Proteome profile of human HAP1 cells carrying hypomorphic NUP58 alleles, with wild-type and empty-vector controls, at early and late passage

HAP1 is a near-haploid human cell line derived from the chronic myeloid leukemia line KBM-7. NUP58 is an essential FG-repeat nucleoporin that forms a subcomplex with NUP54 in the central channel of the nuclear pore, where FG repeats bind karyopherins during nuclear transport. CRISPR-Cas9 was used to make clones that carry damaging but non-lethal (hypomorphic) NUP58 alleles. These mutant clones, untransfected wild-type cells and empty-vector-transfected control cells were profiled soon after derivation and again after long-term passaging to about passage 19.

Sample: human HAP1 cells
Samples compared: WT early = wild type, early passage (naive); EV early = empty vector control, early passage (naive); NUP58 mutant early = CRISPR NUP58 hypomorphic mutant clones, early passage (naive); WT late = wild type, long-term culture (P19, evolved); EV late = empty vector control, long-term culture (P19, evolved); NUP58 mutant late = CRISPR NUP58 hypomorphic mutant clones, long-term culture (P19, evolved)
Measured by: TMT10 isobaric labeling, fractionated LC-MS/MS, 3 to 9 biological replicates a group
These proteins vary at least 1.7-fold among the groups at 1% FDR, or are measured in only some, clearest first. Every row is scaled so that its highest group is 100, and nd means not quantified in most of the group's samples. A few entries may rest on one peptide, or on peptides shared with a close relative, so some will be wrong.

NUP58 Nucleoporin p58/p45 [H7BYF2] [WT early = 88, EV early = 94, NUP58 mutant early = 30, WT late = 100, EV late = 94, NUP58 mutant late = 38]
NUP54 Nucleoporin p54 [Q7Z3B4] [WT early = 94, EV early = 96, NUP58 mutant early = 49, WT late = 100, EV late = 97, NUP58 mutant late = 57]
SYT1 Synaptotagmin-1 [P21579] [WT early = 38, EV early = 42, NUP58 mutant early = 98, WT late = 44, EV late = 49, NUP58 mutant late = 100]
ANXA1 Annexin A1 [P04083] [WT early = 100, EV early = 73, NUP58 mutant early = 35, WT late = 41, EV late = 32, NUP58 mutant late = 23]
CGAS Cyclic GMP-AMP synthase [Q8N884] [WT early = 100, EV early = 62, NUP58 mutant early = 58, WT late = 62, EV late = 39, NUP58 mutant late = 51]
STXBP2 Syntaxin-binding protein 2 [A0A087WWS7] [WT early = 38, EV early = 99, NUP58 mutant early = 85, WT late = 46, EV late = 100, NUP58 mutant late = 68]
LAMB1 Laminin subunit beta-1 [G3XAI2] [WT early = 100, EV early = 49, NUP58 mutant early = 65, WT late = 36, EV late = 36, NUP58 mutant late = 42]
AKR1B1 Aldo-keto reductase family 1 member B1 [P15121] [WT early = 58, EV early = 63, NUP58 mutant early = 57, WT late = 65, EV late = 100, NUP58 mutant late = 53]
RPL22L1 60S ribosomal protein L22-like 1 [C9JYQ9] [WT early = 97, EV early = 100, NUP58 mutant early = 41, WT late = 90, EV late = 82, NUP58 mutant late = 43]
KRT8 Keratin, type II cytoskeletal 8 [P05787] [WT early = 100, EV early = 60, NUP58 mutant early = 54, WT late = 44, EV late = 35, NUP58 mutant late = 40]
CCND2 G1/S-specific cyclin-D2 [P30279] [WT early = 41, EV early = 57, NUP58 mutant early = 100, WT late = 69, EV late = 90, NUP58 mutant late = 87]
EVL Ena/VASP-like protein [A0A087WYI2] [WT early = 48, EV early = 55, NUP58 mutant early = 59, WT late = 52, EV late = 100, NUP58 mutant late = 58]
SLC7A3 Cationic amino acid transporter 3 [Q8WY07] [WT early = 85, EV early = 100, NUP58 mutant early = 55, WT late = 76, EV late = 65, NUP58 mutant late = 43]
CAPN5 Calpain-5 [A0A087X0C8] [WT early = 52, EV early = 59, NUP58 mutant early = 100, WT late = 57, EV late = 54, NUP58 mutant late = 81]
KRT18 Keratin, type I cytoskeletal 18 [P05783] [WT early = 100, EV early = 64, NUP58 mutant early = 57, WT late = 50, EV late = 37, NUP58 mutant late = 45]
CCND1 G1/S-specific cyclin-D1 [P24385] [WT early = 55, EV early = 52, NUP58 mutant early = 100, WT late = 52, EV late = 40, NUP58 mutant late = 92]
CAPN6 Calpain-6 [Q9Y6Q1] [WT early = 58, EV early = 100, NUP58 mutant early = 59, WT late = 84, EV late = 95, NUP58 mutant late = 44]
TES Testin [Q9UGI8] [WT early = 100, EV early = 92, NUP58 mutant early = 61, WT late = 85, EV late = 61, NUP58 mutant late = 56]
TMEM35A Novel acetylcholine receptor chaperone [Q53FP2] [WT early = 50, EV early = 39, NUP58 mutant early = 86, WT late = 55, EV late = 45, NUP58 mutant late = 100]
GPC4 Glypican-4 [O75487] [WT early = 100, EV early = 92, NUP58 mutant early = 62, WT late = 70, EV late = 63, NUP58 mutant late = 54]
PLIN2 Perilipin-2 [Q99541] [WT early = 60, EV early = 59, NUP58 mutant early = 100, WT late = 46, EV late = 58, NUP58 mutant late = 82]
CRABP2 Cellular retinoic acid-binding protein 2 [P29373] [WT early = 70, EV early = 50, NUP58 mutant early = 100, WT late = 70, EV late = 53, NUP58 mutant late = 78]
CRABP1 Cellular retinoic acid-binding protein 1 [B5MCB5] [WT early = 48, EV early = 65, NUP58 mutant early = 73, WT late = 73, EV late = 85, NUP58 mutant late = 100]
ITM2A Integral membrane protein 2A [O43736] [WT early = 66, EV early = 84, NUP58 mutant early = 49, WT late = 90, EV late = 100, NUP58 mutant late = 64]
TPM1 Tropomyosin 1 (Alpha), isoform CRA_m [H7BYY1] [WT early = 100, EV early = 79, NUP58 mutant early = 54, WT late = 68, EV late = 57, NUP58 mutant late = 59]
SERPINB1 Leukocyte elastase inhibitor [P30740] [WT early = 92, EV early = 100, NUP58 mutant early = 62, WT late = 85, EV late = 72, NUP58 mutant late = 52]
TSPAN3 Tetraspanin-3 [H0YKJ9] [WT early = 78, EV early = 56, NUP58 mutant early = 63, WT late = 60, EV late = 100, NUP58 mutant late = 54]
CAMKV CaM kinase-like vesicle-associated protein [E7ETR1] [WT early = 55, EV early = 95, NUP58 mutant early = 63, WT late = 68, EV late = 100, NUP58 mutant late = 65]
CDKN1B Cyclin-dependent kinase inhibitor 1B [E7ES52] [WT early = 55, EV early = 60, NUP58 mutant early = 100, WT late = 70, EV late = 72, NUP58 mutant late = 83]
CDKN3 Cyclin-dependent kinase inhibitor 3 [A0A087WWK3] [WT early = 100, EV early = 86, NUP58 mutant early = 57, WT late = 73, EV late = 83, NUP58 mutant late = 54]
S100A11 Protein S100-A11 [P31949] [WT early = 100, EV early = 83, NUP58 mutant early = 87, WT late = 80, EV late = 63, NUP58 mutant late = 57]

NUP58 and its binding partner NUP54 are lowest in the mutant groups at both passages, which fits destabilisation of the NUP54–NUP58 subcomplex. Cyclins D1 and D2 and synaptotagmin-1 peak in the mutant groups. The mutant groups pool several independently derived clones, so clone-to-clone variation can contribute. Wild-type cells also shift with passage, with ANXA1, KRT8 and KRT18 highest in early-passage wild type.